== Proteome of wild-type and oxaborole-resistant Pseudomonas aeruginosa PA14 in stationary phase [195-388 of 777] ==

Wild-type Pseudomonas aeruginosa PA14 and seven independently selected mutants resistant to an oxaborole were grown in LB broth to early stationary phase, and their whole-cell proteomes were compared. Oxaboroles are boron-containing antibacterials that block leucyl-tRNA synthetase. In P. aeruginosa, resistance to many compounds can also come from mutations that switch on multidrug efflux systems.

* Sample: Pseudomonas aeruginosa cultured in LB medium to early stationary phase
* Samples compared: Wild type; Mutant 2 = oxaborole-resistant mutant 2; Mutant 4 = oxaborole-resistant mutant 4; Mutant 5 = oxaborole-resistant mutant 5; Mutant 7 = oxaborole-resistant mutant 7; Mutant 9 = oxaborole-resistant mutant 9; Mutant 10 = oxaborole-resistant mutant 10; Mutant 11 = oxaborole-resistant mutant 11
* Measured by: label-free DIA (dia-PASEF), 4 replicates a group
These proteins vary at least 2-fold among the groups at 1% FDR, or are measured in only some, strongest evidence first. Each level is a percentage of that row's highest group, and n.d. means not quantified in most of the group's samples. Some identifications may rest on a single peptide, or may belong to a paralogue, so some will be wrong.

Gene name	Description	Wild type	Mutant 2	Mutant 4	Mutant 5	Mutant 7	Mutant 9	Mutant 10	Mutant 11
metK	S-adenosylmethionine synthase	100	96	56	51	49	77	52	45
PA2134	DUF4142 domain-containing protein	98	100	50	44	44	88	27	17
PA4170	FAD/NAD(P)-binding domain-containing protein	97	100	33	38	37	79	35	27
PA3739	Probable sodium/hydrogen antiporter	100	62	17	27	21	45	26	30
PA4384	Chromosome partitioning protein ParB	96	90	46	50	50	100	32	29
gcdH	glutaryl-CoA dehydrogenase (ETF)	59	76	42	42	44	60	100	93
chpC	Probable chemotaxis protein	n.d.	n.d.	5	n.d.	6	18	25	100
lptC	Lipopolysaccharide export system protein LptC	31	39	77	76	73	47	89	100
zapA	Cell division protein ZapA	90	100	38	39	41	61	29	33
nqrD	Na(+)-translocating NADH-quinone reductase subunit D	100	80	18	18	19	31	17	16
PA2152	maltose alpha-D-glucosyltransferase	100	97	44	57	53	79	45	27
rpsL	Small ribosomal subunit protein uS12	24	26	58	61	64	43	100	87
PA2993	FAD:protein FMN transferase	26	35	60	83	82	44	100	71
PA0493	Biotin carboxyl carrier protein of acetyl-CoA carboxylase	100	77	33	40	45	51	46	54
fdx	2Fe-2S ferredoxin	n.d.	n.d.	20	46	36	n.d.	100	100
ccmH	Cytochrome c-type biogenesis protein CcmH	28	43	79	67	74	34	84	100
PA0601	Probable two-component response regulator	100	90	40	53	52	91	43	45
nqrF	Na(+)-translocating NADH-quinone reductase subunit F	24	30	71	66	67	45	100	78
dapF	Diaminopimelate epimerase	30	24	52	72	63	38	100	62
PA0028	Lipoprotein	100	65	16	31	28	77	44	43
PA4916	Nudix hydrolase domain-containing protein	96	100	63	59	53	79	56	43
PA1274	Nitroreductase domain-containing protein	23	25	78	60	57	33	78	100
PA0178	Chemotaxis protein CheA	95	100	57	58	60	83	39	31
PA0987	Integrase catalytic domain-containing protein	84	100	60	66	70	83	37	14
PA3173	Probable short-chain dehydrogenase	27	28	77	73	75	33	91	100
ttcA	tRNA-cytidine(32) 2-sulfurtransferase	n.d.	19	78	76	86	34	83	100
PA2559	DUF4946 domain-containing protein	100	99	29	31	39	49	24	40
PA0704	Probable amidase	100	97	68	75	87	87	37	46
cpo	Chloroperoxidase	100	80	61	50	41	69	32	30
PA3205	LTXXQ domain protein	53	52	85	78	79	48	43	100
PA2366	Uricase PuuD	100	85	52	44	56	97	18	30
PA4046	MFS transporter	n.d.	n.d.	32	45	44	17	92	100
PA3262	Peptidyl-prolyl cis-trans isomerase	49	47	92	90	86	49	90	100
amiE	Aliphatic amidase	43	43	84	100	95	47	37	63
rhlR	HTH-type quorum-sensing regulator RhlR	88	100	67	63	52	83	57	32
PA0528	Probable transcriptional regulator	27	35	78	68	83	39	88	100
mmsB	3-hydroxyisobutyrate dehydrogenase	95	74	41	47	47	100	22	23
PA1559	Thioester reductase (TE) domain-containing protein	n.d.	23	82	63	82	62	80	100
rpmI	Large ribosomal subunit protein bL35	36	32	70	66	62	34	85	100
PA5459	Methyltransferase type 11 domain-containing protein	79	83	27	41	n.d.	78	100	25
recX	Regulatory protein RecX	44	26	35	43	47	32	100	81
phnX	Phosphonoacetaldehyde hydrolase	26	26	52	63	68	31	30	100
pqsB	2-heptyl-4(1H)-quinolone synthase subunit PqsB	100	92	39	48	51	90	90	44
PA3612	DUF3820 family protein	89	95	51	49	55	100	47	39
PA2328	ABC transporter substrate-binding protein	96	88	57	48	44	100	33	41
gshB	Glutathione synthetase	44	55	100	99	98	54	75	82
fliM	Flagellar motor switch protein FliM	100	88	55	59	62	82	54	48
msrP	Protein-methionine-sulfoxide reductase catalytic subunit MsrP	96	100	36	31	40	76	29	n.d.
PA0243	Probable transcriptional regulator	88	100	42	46	42	70	29	68
PA2764	AB hydrolase-1 domain-containing protein	44	40	90	95	100	47	47	71
fdnH	Formate dehydrogenase iron-sulfur subunit	49	27	77	69	86	36	92	100
tatA	Sec-independent protein translocase protein TatA	94	66	61	65	74	100	75	29
PA3602	Glutamate synthase domain-containing protein	50	54	99	100	97	53	69	81
PA0732	L,D-transpeptidase catalytic domain-containing protein	27	41	77	82	74	61	75	100
PA2927	Alpha/beta hydrolase	99	100	56	72	74	86	38	44
PA5195	Heat shock protein 15	29	43	89	89	91	48	90	100
PA4129	DUF934 domain-containing protein	100	93	59	77	64	88	58	33
PA2973	Probable peptidase	32	43	65	68	63	51	100	90
PA1894	Fe2OG dioxygenase domain-containing protein	100	85	36	40	49	73	38	28
PA5005	Probable carbamoyl transferase	39	51	95	73	83	61	100	100
ubiD	3-octaprenyl-4-hydroxybenzoate carboxy-lyase	50	39	68	90	89	56	93	100
PA4061	Probable thioredoxin	100	84	39	48	42	68	52	35
pth	Peptidyl-tRNA hydrolase	28	35	59	57	63	31	56	100
bioD	ATP-dependent dethiobiotin synthetase BioD	n.d.	n.d.	47	47	52	22	68	100
PA0078	OmpA-like domain-containing protein	95	100	58	54	50	80	51	43
PA3331	Cytochrome P450	97	100	60	69	71	92	48	34
PA3677	Probable Resistance-Nodulation-Cell Division (RND) efflux membrane fusion protein	74	100	50	47	48	75	68	33
rplD	Large ribosomal subunit protein uL4	42	42	61	64	64	53	90	100
trmL	tRNA (cytidine(34)-2'-O)-methyltransferase	31	54	92	86	86	42	92	100
PA3762	NGG1p interacting factor NIF3	69	100	50	52	47	84	39	30
secF	Protein translocase subunit SecF	32	38	54	70	71	59	95	100
PA3330	Probable short chain dehydrogenase	100	95	58	57	61	83	45	28
osmE	Osmotically inducible lipoprotein OsmE	34	38	99	100	98	58	82	77
oprC	Copper transport outer membrane porin OprC	100	96	51	44	43	75	45	43
rpoS	RNA polymerase sigma factor RpoS	100	96	54	49	41	82	52	52
ldh	Leucine dehydrogenase	98	100	80	77	68	91	39	45
liuA	Isovaleryl-CoA dehydrogenase, mitochondrial	100	88	46	46	48	82	69	52
PA4679	Protein TonB	95	100	41	43	53	67	60	41
glcD	Glycolate oxidase subunit GlcD	92	100	61	71	77	87	46	30
metN1	Methionine import ATP-binding protein MetN 1	100	97	77	73	76	100	57	28
PA0534	FAD dependent oxidoreductase domain-containing protein	31	24	n.d.	17	18	25	100	57
parR	Two-component response regulator, ParR	73	100	37	35	n.d.	82	32	n.d.
PA2713	HTH hxlR-type domain-containing protein	100	84	30	49	46	72	37	38
PA2126	ParB/Sulfiredoxin domain-containing protein	29	16	44	38	41	29	100	81
osmC	Osmotically inducible protein OsmC	100	84	45	50	60	82	43	34
PA1791	Band 7 domain-containing protein	85	81	33	43	28	100	55	56
rmf	Ribosome modulation factor	72	85	77	73	100	74	31	26
gloA	Lactoylglutathione lyase	100	89	64	61	67	95	46	45
deaD	ATP-dependent RNA helicase DeaD	48	56	61	55	56	52	95	100
PA2177	histidine kinase	32	41	88	91	81	50	88	100
PA4164	Putative gamma-glutamylcyclotransferase	87	100	46	59	60	93	46	26
PA0236	Probable transcriptional regulator	97	100	59	51	49	89	48	44
cbpA	cAMP-binding protein A	99	95	52	53	54	100	54	39
PA2875	AAA family ATPase	100	98	48	47	51	93	46	40
PA5414	Secreted protein	30	40	62	80	58	39	68	100
PA3520	HMA domain-containing protein	95	100	n.d.	22	34	65	n.d.	n.d.
panB2	3-methyl-2-oxobutanoate hydroxymethyltransferase 2	100	79	36	42	46	90	52	42
PA4715	Probable aminotransferase	100	78	26	31	34	61	35	34
eutC	Ethanolamine ammonia-lyase small subunit	91	100	71	70	77	83	76	27
dhcB	3-oxoadipate CoA-transferase	100	97	50	48	48	91	70	47
PA3575	Cytochrome b561 bacterial/Ni-hydrogenase domain-containing protein	39	42	65	82	68	50	87	100
coxB	Cytochrome c oxidase subunit 2	89	96	n.d.	28	n.d.	100	42	36
PA4320	Protein-glutamine gamma-glutamyltransferase-like C-terminal domain-containing protein	100	80	41	41	48	86	45	29
gcvP2	Glycine dehydrogenase (decarboxylating) 2	100	97	64	72	72	79	36	40
PA3446	NADPH-dependent FMN reductase-like domain-containing protein	100	79	36	35	39	72	31	60
PA4015	MaoC-like domain-containing protein	100	84	59	64	69	83	35	37
gtrS	Sensor histidine kinase GtrS	38	39	64	77	73	47	76	100
PA5333	DUF4870 domain-containing protein	100	89	53	50	49	72	37	36
clpS	ATP-dependent Clp protease adapter protein ClpS	32	51	100	100	88	54	85	62
nrdB	Ribonucleoside-diphosphate reductase subunit beta	38	43	67	72	67	61	100	95
PA5269	Uncharacterized protein	90	100	40	54	45	99	35	23
PA0988	Uncharacterized protein	n.d.	n.d.	57	77	84	36	100	90
apaG	Protein ApaG	30	45	85	90	88	51	97	100
mexH	Probable Resistance-Nodulation-Cell Division (RND) efflux membrane fusion protein	100	94	n.d.	n.d.	n.d.	28	n.d.	n.d.
PA3023	Probable lipid kinase YegS-like	100	82	68	64	62	78	51	37
cpoB	Cell division coordinator CpoB	98	100	36	47	49	100	59	52
rplO	Large ribosomal subunit protein uL15	43	45	62	64	62	47	100	85
ptxS	HTH-type transcriptional regulator PtxS	23	44	100	73	67	37	51	43
PA1228	Uncharacterized protein	86	100	57	50	44	97	94	82
pyrR	Bifunctional protein PyrR	40	50	100	91	94	59	98	90
PA4069	dTDP-4-dehydrorhamnose reductase	99	94	58	61	56	100	63	40
PA2972	7-methyl-GTP pyrophosphatase	33	37	96	83	100	52	92	89
PA4642	Aminopeptidase	100	93	51	49	51	93	32	27
PA3865	Probable amino acid binding protein	25	45	25	39	51	59	100	54
PA0480	Probable hydrolase	87	84	100	92	92	83	46	64
rlmN	Dual-specificity RNA methyltransferase RlmN	37	48	88	100	91	57	97	100
PA2604	Uncharacterized protein PA2604	n.d.	n.d.	66	27	19	n.d.	81	100
PA1429	Probable cation-transporting P-type ATPase	48	47	65	71	66	45	88	100
PA0505	Pyrroloquinoline quinone biosynthesis protein PqqE	86	89	31	50	54	40	90	100
rplA	Large ribosomal subunit protein uL1	44	44	66	62	65	54	85	100
PA3009	ABC transporter ATP-binding protein	48	47	59	59	66	52	100	96
opdC	Histidine porin OpdC	100	97	47	n.d.	34	92	47	33
PA0634	Phage tail assembly chaperone	33	44	46	51	44	56	100	95
PA0624	Phage tail assembly protein	n.d.	n.d.	33	20	29	n.d.	52	100
PA0820	HNH domain-containing protein	87	100	50	35	51	75	58	42
PA0937	DUF2058 domain-containing protein	63	31	74	64	67	42	49	100
wapR	Alpha-1,3-rhamnosyltransferase WapR	100	93	51	43	41	91	57	37
PA4362	Saccharopine dehydrogenase NADP binding domain-containing protein	100	94	63	59	61	86	43	43
PA3785	Copper chaperone PCu(A)C	77	89	48	48	44	100	31	26
PA0549	Uncharacterized protein	97	100	62	60	64	90	49	40
PA4719	Probable transporter	36	40	65	70	58	49	100	93
ccmE	Cytochrome c-type biogenesis protein CcmE	45	44	67	79	87	46	72	100
ccoP2	Cbb3-type cytochrome c oxidase subunit	41	51	100	63	87	49	66	83
impA	Immunomodulating metalloprotease	100	90	62	63	52	90	41	38
PA0064	Transmembrane protein	57	65	16	22	19	100	36	31
PA4131	Probable iron-sulfur protein	100	97	59	61	72	84	44	32
PA1880	Probable oxidoreductase	100	98	87	77	77	93	41	48
PA0859	DSBA-like thioredoxin domain-containing protein	24	51	100	84	42	36	47	60
cbrB	Two-component response regulator CbrB	50	57	87	90	86	68	90	100
arcC	Carbamate kinase	45	46	60	65	63	51	100	99
PA0547	Probable transcriptional regulator	100	95	46	48	45	77	52	29
PA0460	DUF2780 domain-containing protein	96	100	62	67	67	98	34	36
PA3761	N-Acetyl-D-Glucosamine phosphotransferase system transporter	79	66	33	49	58	100	99	56
pprB	Two-component response regulator PprB	100	91	31	40	35	76	48	26
PA4913	Amino acid binding protein	100	94	49	49	47	87	34	37
rpmJ	Large ribosomal subunit protein bL36A	n.d.	n.d.	n.d.	66	61	19	93	100
PA3130	Acyl-CoA thioesterase	43	47	100	92	82	38	66	77
PA2321	Gluconokinase	44	30	90	90	100	35	57	55
PA5210	Probable secretion pathway ATPase	99	100	72	72	67	93	44	49
ptsH	Phosphocarrier protein HPr	25	39	78	81	100	46	60	82
PA2698	Probable hydrolase	100	56	25	41	39	76	65	79
rpsN	Small ribosomal subunit protein uS14	41	44	74	80	86	65	99	100
piuC	PKHD-type hydroxylase PiuC	58	48	64	66	75	60	52	100
PA3853	Chloramphenicol acetyltransferase	n.d.	30	85	66	72	50	88	100
kefB	Glutathione-regulated potassium-efflux system protein KefB	100	82	34	47	56	82	66	48
PA3674	Lipoprotein	34	47	90	83	81	49	100	94
lpxL	Lipid A biosynthesis acyltransferase	41	53	83	90	98	50	100	97
gcvH1	Glycine cleavage system H protein 1	36	31	77	100	79	44	92	95
nbdA	Cyclic di-GMP phosphodiesterase NbdA	100	79	72	59	73	69	30	n.d.
oprG	Outer membrane protein OprG	91	100	44	45	39	74	73	49
PA1728	Regulator of ribonuclease activity B domain-containing protein	77	88	42	40	48	100	43	45
ubiT	Ubiquinone biosynthesis accessory factor UbiT	n.d.	n.d.	n.d.	20	69	n.d.	89	100
PA0284	DUF2292 domain-containing protein	n.d.	n.d.	30	25	30	n.d.	74	100
ppnP	Pyrimidine/purine nucleoside phosphorylase	24	50	79	82	84	50	91	100
kdpB	Potassium-transporting ATPase ATP-binding subunit	46	42	n.d.	30	36	100	32	29
PA2135	Probable transporter	81	96	33	39	33	100	n.d.	n.d.
tpiA	Triosephosphate isomerase	46	48	100	91	86	61	82	94
mgtE	Magnesium transporter MgtE	100	91	39	43	41	94	62	66
PA3793	Lipoprotein	41	35	65	93	100	60	83	97
PA0769	DUF4845 domain-containing protein	32	29	56	51	87	82	100	31
tssC1	Type VI secretion system sheath protein TssC1	100	92	54	49	52	88	77	48
PA1327	Serine protease	100	94	51	61	67	82	37	40
pagL	Lipid A deacylase PagL	43	31	65	92	85	46	90	100
folE1	GTP cyclohydrolase 1 1	47	45	75	62	67	36	68	100
rbfA	Ribosome-binding factor A	100	85	60	54	54	90	66	50
PA4785	Probable acyl-CoA thiolase	100	87	70	65	64	85	47	44
rpsS	Small ribosomal subunit protein uS19	36	42	72	70	73	61	100	90
PA2266	Probable cytochrome c	37	31	22	38	54	51	83	100
PA1677	Isochorismatase-like domain-containing protein	40	34	54	55	60	50	100	53
PA1064	Lipoprotein	39	45	100	83	82	51	82	86
PA4200	Metallo-beta-lactamase domain-containing protein	100	86	49	55	56	94	52	43
gltP	Probable proton/glutamate-aspartate symporter	58	54	51	48	37	62	100	64
PA3924	Probable medium-chain acyl-CoA ligase	100	98	89	99	93	91	49	44
PA2983	Probable tolQ-type transport protein	100	83	39	40	37	72	39	40